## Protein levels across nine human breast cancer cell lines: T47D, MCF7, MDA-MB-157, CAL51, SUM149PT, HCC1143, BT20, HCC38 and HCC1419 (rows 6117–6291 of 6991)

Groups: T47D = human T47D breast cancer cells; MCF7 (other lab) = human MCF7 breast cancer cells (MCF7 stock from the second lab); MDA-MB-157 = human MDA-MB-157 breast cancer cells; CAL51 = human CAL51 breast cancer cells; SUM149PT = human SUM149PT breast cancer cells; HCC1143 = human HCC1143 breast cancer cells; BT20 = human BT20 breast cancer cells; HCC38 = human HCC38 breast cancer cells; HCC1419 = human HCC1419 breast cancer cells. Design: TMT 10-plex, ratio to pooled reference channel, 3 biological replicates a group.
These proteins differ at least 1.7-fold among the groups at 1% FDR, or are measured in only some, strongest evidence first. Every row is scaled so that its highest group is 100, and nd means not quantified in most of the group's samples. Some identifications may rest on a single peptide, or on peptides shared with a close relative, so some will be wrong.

gene	name	T47D	MCF7 (other lab)	MDA-MB-157	CAL51	SUM149PT	HCC1143	BT20	HCC38	HCC1419
CNKSR3	Connector enhancer of kinase suppressor of ras 3	39	51	69	75	57	76	53	58	100
SPINDOC	Spindlin interactor and repressor of chromatin-binding protein	58	69	78	100	81	71	55	74	82
FASTKD5	FAST kinase domain-containing protein 5, mitochondrial	80	58	59	70	73	62	76	100	70
PGAP2	Acyltransferase PGAP2	78	50	46	78	70	57	100	43	88
SHKBP1	SH3KBP1-binding protein 1	58	80	50	73	71	100	88	74	55
SNAPC5	snRNA-activating protein complex subunit 5	100	77	60	69	68	58	64	69	54
PYCR3	Pyrroline-5-carboxylate reductase 3	100	83	66	56	73	82	72	59	66
PDSS1	All trans-polyprenyl-diphosphate synthase PDSS1	80	71	53	75	76	60	59	100	64
POLR3B	DNA-directed RNA polymerase III subunit RPC2	99	91	76	100	77	57	76	99	99
BFAR	Bifunctional apoptosis regulator	54	55	61	53	63	54	77	100	66
USP33	Ubiquitin carboxyl-terminal hydrolase 33	57	66	100	86	90	74	65	92	84
ATPSCKMT	ATP synthase subunit C lysine N-methyltransferase	100	73	49	56	34	62	32	69	89
ELK4	ETS domain-containing protein Elk-4	76	100	54	50	52	53	60	53	46
TRMT5	tRNA (guanine(37)-N(1))-methyltransferase	88	86	56	77	83	81	70	100	64
SPATA2L	Spermatogenesis-associated protein 2-like protein	46	44	40	46	85	43	100	42	45
USP4	Ubiquitin carboxyl-terminal hydrolase 4	57	82	66	100	75	59	88	62	63
FBXO5	F-box only protein 5	59	65	63	100	71	67	59	52	50
APOOL	MICOS complex subunit MIC27	70	74	59	53	87	68	67	77	100
H1-6	Histone H1t	40	40	31	100	35	55	44	30	54
HMGXB4	HMG domain-containing protein 4	67	95	87	100	97	96	53	70	96
DNAL1	Dynein axonemal light chain 1	86	68	100	84	54	55	63	78	56
GTF3C6	General transcription factor 3C polypeptide 6	55	93	64	87	65	68	100	68	94
ACP1	Low molecular weight phosphotyrosine protein phosphatase	68	87	79	72	99	90	100	96	53
EFCAB2	Dynein regulatory complex protein 8	37	52	100	91	66	61	64	43	40
ETAA1	Ewing's tumor-associated antigen 1	55	49	87	49	100	65	60	61	64
AREL1	Apoptosis-resistant E3 ubiquitin protein ligase 1	70	89	100	58	71	86	45	63	79
DERL1	Derlin-1	30	52	60	37	41	43	31	61	100
PTP4A2	Protein tyrosine phosphatase type IVA 2	100	72	82	58	59	59	64	49	85
COPRS	Coordinator of PRMT5 and differentiation stimulator	73	58	98	100	62	54	61	72	55
ABCC10	ATP-binding cassette sub-family C member 10	85	95	97	83	85	67	95	54	100
TBCCD1	TBCC domain-containing protein 1	98	70	69	100	82	66	61	61	48
RUSC2	AP-4 complex accessory subunit RUSC2	75	45	100	68	58	97	90	63	45
PROSER1	Proline and serine-rich protein 1	91	97	47	88	96	82	100	81	76
ZNF22	Zinc finger protein 22	39	57	65	100	53	79	45	62	41
SORCS2	VPS10 domain-containing receptor SorCS2	39	60	100	59	75	74	60	41	38
TMEM30A	Cell cycle control protein 50A	57	74	78	100	78	93	91	83	79
HDHD5	Haloacid dehalogenase-like hydrolase domain-containing 5	76	81	67	90	56	87	60	100	72
NT5C3A	Cytosolic 5'-nucleotidase 3A	100	95	94	64	84	57	75	64	81
ZNF414	Zinc finger protein 414	75	56	100	92	81	58	67	51	96
MANBAL	Protein MANBAL	82	55	43	50	37	56	39	58	100
AP4B1	AP-4 complex subunit beta-1	58	100	68	54	70	56	75	56	58
CNTLN	Centlein	92	52	94	89	98	70	73	100	53
BRAF	Serine/threonine-protein kinase B-raf	77	70	64	68	56	65	100	63	95
TASP1	Threonine aspartase 1	71	84	62	52	100	74	55	90	77
POLD2	DNA polymerase delta subunit 2	100	88	79	99	79	90	68	85	55
SOX11	Transcription factor SOX-11	57	70	55	100	49	53	40	41	53
NTN1	Netrin-1	57	53	64	48	79	100	67	61	83
B3GALNT2	UDP-GalNAc:beta-1,3-N-acetylgalactosaminyltransferase 2	58	52	98	76	100	77	94	81	65
MCAT	Malonyl-CoA-acyl carrier protein transacylase, mitochondrial	84	63	57	85	59	93	57	100	81
CARMIL2	Capping protein, Arp2/3 and myosin-I linker protein 2	43	39	62	50	100	83	67	69	36
FNTA	Protein farnesyltransferase/geranylgeranyltransferase type-1 subunit alpha	100	52	67	75	68	67	73	82	87
SERINC5	Serine incorporator 5	35	100	46	70	46	93	40	49	82
TBC1D17	TBC1 domain family member 17	76	64	47	60	47	81	86	78	100
DYNLRB1	Dynein light chain roadblock-type 1	92	62	100	56	75	91	91	90	81
RILPL1	RILP-like protein 1	87	73	100	72	65	66	55	66	92
FDX1	Adrenodoxin, mitochondrial	100	85	76	70	64	49	78	74	68
RMND5B	E3 ubiquitin-protein transferase RMND5B	100	92	57	50	60	44	80	99	44
SREK1IP1	Protein SREK1IP1	72	71	67	100	64	71	73	60	51
HOXC11	Homeobox protein Hox-C11	77	38	46	40	100	55	88	76	62
PDE4D	3',5'-cyclic-AMP phosphodiesterase 4D	44	41	78	50	51	56	72	46	100
ARHGAP28	Rho GTPase-activating protein 28	25	21	30	21	28	50	100	41	32
CSNK2A1	Casein kinase II subunit alpha	68	69	77	77	54	83	59	100	82
DSCC1	Sister chromatid cohesion protein DCC1	65	87	72	91	71	67	95	100	54
MSL2	E3 ubiquitin-protein ligase MSL2	72	78	58	100	88	72	87	88	53
OGG1	N-glycosylase/DNA lyase	52	55	59	50	47	100	68	62	60
AAMDC	Mth938 domain-containing protein	78	79	89	57	60	82	63	70	100
AP5M1	AP-5 complex subunit mu-1	100	71	50	60	67	65	71	78	66
TMEM248	Transmembrane protein 248	81	72	62	72	96	50	100	67	56
MTERF2	Transcription termination factor 2, mitochondrial	75	67	84	69	55	59	43	52	100
ARHGEF19	Rho guanine nucleotide exchange factor 19	100	87	55	47	42	58	47	94	49
C3orf33	Protein C3orf33	100	72	59	67	75	48	56	47	74
DCAF10	DDB1- and CUL4-associated factor 10	79	56	60	81	51	58	51	100	67
PDE6D	Retinal rod rhodopsin-sensitive cGMP 3',5'-cyclic phosphodiesterase subunit delta	54	77	100	65	64	64	56	46	53
DPYSL5	Dihydropyrimidinase-related protein 5	48	63	100	63	59	58	54	46	57
NXT1	NTF2-related export protein 1	80	83	97	94	100	59	52	86	60
RBM18	Probable RNA-binding protein 18	68	73	54	65	88	74	81	62	100
ASB13	Ankyrin repeat and SOCS box protein 13	97	96	74	57	48	100	46	98	92
NECTIN1	Nectin-1	100	61	63	44	54	46	67	52	45
KATNB1	Katanin p80 WD40 repeat-containing subunit B1	56	58	77	85	100	71	76	72	60
CDKN2D	Cyclin-dependent kinase 4 inhibitor D	39	43	67	43	100	75	49	50	40
WASHC3	WASH complex subunit 3	85	75	93	55	68	75	60	100	78
MTHFS	5-formyltetrahydrofolate cyclo-ligase	75	100	65	74	33	74	75	68	71
MICA	MHC class I polypeptide-related sequence A	52	100	93	68	97	90	58	67	71
PAAT	ATPase PAAT	66	86	88	100	87	62	54	56	90
ABHD11	sn-1-specific diacylglycerol lipase ABHD11	99	100	62	58	57	67	54	59	77
POU2F1	POU domain, class 2, transcription factor 1	70	82	54	87	100	66	78	67	85
SCOC	Short coiled-coil protein	76	69	79	63	45	64	56	68	100
SLC26A11	Sodium-independent sulfate anion transporter	52	51	100	44	44	45	55	56	62
MPC2	Mitochondrial pyruvate carrier 2	72	60	57	60	46	53	60	47	100
TSEN34	TSEN34 tRNA splicing endonuclease subunit	77	93	85	91	76	69	94	100	58
RRAGC	Ras-related GTP-binding protein C	69	52	100	71	84	59	99	79	81
NAF1	H/ACA ribonucleoprotein complex non-core subunit NAF1	50	67	59	77	100	50	57	74	54
MPZL2	Myelin protein zero-like protein 2	63	58	75	41	100	72	90	65	52
AP5B1	AP-5 complex subunit beta-1	100	80	51	78	67	61	67	68	69
TRIM62	E3 ubiquitin-protein ligase TRIM62	53	60	80	51	55	70	64	65	100
RNF145	RING finger protein 145	60	47	78	63	100	72	59	71	48
TMEM260	Protein O-mannosyl-transferase TMEM260	53	58	42	74	50	68	65	70	100
RAB28	Ras-related protein Rab-28	67	72	96	83	83	57	82	58	100
ANAPC10	Anaphase-promoting complex subunit 10	71	64	71	100	71	76	91	85	57
ATG12	Ubiquitin-like protein ATG12	54	64	54	48	50	43	56	54	100
PPP3R1	Calcineurin subunit B type 1	73	91	73	43	63	81	88	67	100
UBE2G2	Ubiquitin-conjugating enzyme E2 G2	57	65	100	66	87	76	60	78	67
PCLO	Protein piccolo	94	75	89	51	100	77	56	94	98
DMAC2L	ATP synthase subunit s, mitochondrial	76	73	55	72	69	68	100	72	90
CCNL1	Cyclin-L1	71	79	72	74	100	66	55	77	64
HS2ST1	Heparan sulfate 2-O-sulfotransferase 1	51	47	54	95	44	45	64	100	89
PEX11B	Peroxisomal membrane protein 11B	87	85	54	55	53	73	63	61	100
OCIAD1	OCIA domain-containing protein 1	75	68	69	73	53	59	74	93	100
EXOSC5	Exosome complex component RRP46	83	69	64	100	94	62	69	82	50
SP1	Transcription factor Sp1	78	84	55	100	64	57	67	55	67
SENP2	Sentrin-specific protease 2	100	53	72	65	65	78	64	62	70
MFSD5	Molybdate-anion transporter	100	92	74	73	57	65	48	80	98
TRAIP	E3 ubiquitin-protein ligase TRAIP	62	100	65	84	64	87	72	84	45
BLZF1	Golgin-45	86	69	53	69	84	83	95	83	100
ZNF675	Zinc finger protein 675	37	100	36	49	45	38	51	54	55
TPRKB	EKC/KEOPS complex subunit TPRKB	57	61	89	63	75	65	100	66	68
AFMID	Kynurenine formamidase	98	43	45	44	38	47	51	48	100
LIN7B	Protein lin-7 homolog B	76	69	46	45	48	71	53	56	100
EFCAB7	EF-hand calcium-binding domain-containing protein 7	80	54	86	57	51	53	57	54	100
PGS1	CDP-diacylglycerol--glycerol-3-phosphate 3-phosphatidyltransferase, mitochondrial	100	67	77	68	67	59	56	78	81
SLC35C1	GDP-fucose transporter 1	60	100	56	52	91	54	58	54	82
FUT1	Galactoside alpha-(1,2)-fucosyltransferase 1	68	100	43	55	52	96	78	70	78
ZDBF2	DBF4-type zinc finger-containing protein 2	36	39	85	32	100	93	65	37	44
MALSU1	Mitochondrial assembly of ribosomal large subunit protein 1	78	49	79	100	71	62	47	55	63
SKIL	Ski-like protein	65	100	53	94	78	79	73	91	100
DNAJC30	DnaJ homolog subfamily C member 30, mitochondrial	100	77	52	84	96	55	74	59	100
AMZ1	Archaemetzincin-1	100	67	37	28	21	39	33	38	35
CTBP1	C-terminal-binding protein 1	83	79	78	74	77	56	100	64	85
EIF2AK3	Eukaryotic translation initiation factor 2-alpha kinase 3	65	83	59	57	61	69	74	65	100
THG1L	Probable tRNA(His) guanylyltransferase	96	73	100	63	74	100	64	67	53
NET1	Neuroepithelial cell-transforming gene 1 protein	55	91	85	99	93	100	56	93	56
FAM110A	Protein FAM110A	75	66	54	45	48	60	73	100	62
DRAP1	Dr1-associated corepressor	69	54	76	65	79	72	60	100	69
SAP30L	Histone deacetylase complex subunit SAP30L	100	80	95	70	96	64	59	46	73
YIPF6	Protein YIPF6	55	63	53	46	59	74	66	72	100
SSNA1	Microtubule nucleation factor SSNA1	96	48	41	100	49	55	54	30	54
RNASEH2C	Ribonuclease H2 subunit C	90	95	68	89	91	96	55	100	70
PBX2	Pre-B-cell leukemia transcription factor 2	43	72	93	100	95	78	95	60	57
SLC25A46	Mitochondrial outer membrane protein SLC25A46	88	74	100	57	64	59	70	57	91
ITGB1BP1	Integrin beta-1-binding protein 1	60	78	100	65	74	74	58	51	69
HERC3	Probable E3 ubiquitin-protein ligase HERC3	50	88	63	78	81	80	100	94	84
TMEM38A	Trimeric intracellular cation channel type A	41	66	100	38	96	81	65	68	88
ARAP2	Arf-GAP with Rho-GAP domain, ANK repeat and PH domain-containing protein 2	80	53	46	52	74	78	100	88	99
ERVMER34-1	Endogenous retroviral envelope protein HEMO	43	43	35	100	32	80	39	74	45
ASXL1	Polycomb group protein ASXL1	59	53	68	72	63	100	68	84	49
UBE2A	Ubiquitin-conjugating enzyme E2 A	61	60	70	55	57	63	100	90	50
EMC4	ER membrane protein complex subunit 4	57	95	77	59	84	75	100	84	78
DIXDC1	Dixin	79	46	100	77	52	73	42	50	59
CHCHD1	Small ribosomal subunit protein mS37	100	84	64	79	75	65	72	55	74
ING4	Inhibitor of growth protein 4	85	68	70	56	100	89	55	66	67
CARHSP1	Calcium-regulated heat-stable protein 1	72	73	100	53	93	61	66	77	64
DLG2	Disks large homolog 2	100	31	41	37	28	41	34	36	39
KLHDC7B	Kelch domain-containing protein 7B	35	36	41	41	100	52	48	53	44
GABPB2	GA-binding protein subunit beta-2	80	100	56	74	63	55	54	90	51
LRRC8B	Volume-regulated anion channel subunit LRRC8B	71	52	48	50	73	94	55	100	74
DPH3	Diphthamide biosynthesis protein 3	52	57	100	79	47	68	66	58	49
MRFAP1	MORF4 family-associated protein 1	84	100	61	71	53	57	66	67	59
ARL8A	ADP-ribosylation factor-like protein 8A	92	80	95	54	100	77	73	69	99
SREBF2	Sterol regulatory element-binding protein 2	77	67	52	79	91	100	61	71	64
AP1AR	AP-1 complex-associated regulatory protein	55	75	74	57	74	71	70	59	100
LMBR1	Limb region 1 protein homolog	62	100	61	60	57	99	99	57	69
PLK2	Serine/threonine-protein kinase PLK2	42	81	42	100	40	52	61	46	74
TRIM27	Zinc finger protein RFP	71	79	77	72	100	52	87	81	81
TSPAN2	Tetraspanin-2	20	20	58	35	77	78	100	44	29
IMMP2L	Mitochondrial inner membrane protease subunit 2	91	75	49	91	100	81	79	64	83
MSTO1	Protein misato homolog 1	100	54	77	67	53	78	81	63	61
XPA	DNA repair protein complementing XP-A cells	59	71	92	100	64	63	59	57	51
EDEM2	ER degradation-enhancing alpha-mannosidase-like protein 2	66	72	64	100	55	54	61	70	76
PTRHD1	Putative peptidyl-tRNA hydrolase PTRHD1	71	72	100	71	57	68	73	64	90
AGPAT1	1-acyl-sn-glycerol-3-phosphate acyltransferase alpha	69	52	97	56	79	100	70	59	58
NSMCE2	E3 SUMO-protein ligase NSE2	81	100	79	82	83	83	56	73	75
THBS3	Thrombospondin-3	55	49	81	59	55	100	59	78	61
TBC1D22B	TBC1 domain family member 22B	73	68	69	57	77	83	82	61	100
RNF126	E3 ubiquitin-protein ligase RNF126	52	51	64	100	77	64	76	76	59
NEK7	Serine/threonine-protein kinase Nek7	68	59	69	58	62	100	81	74	54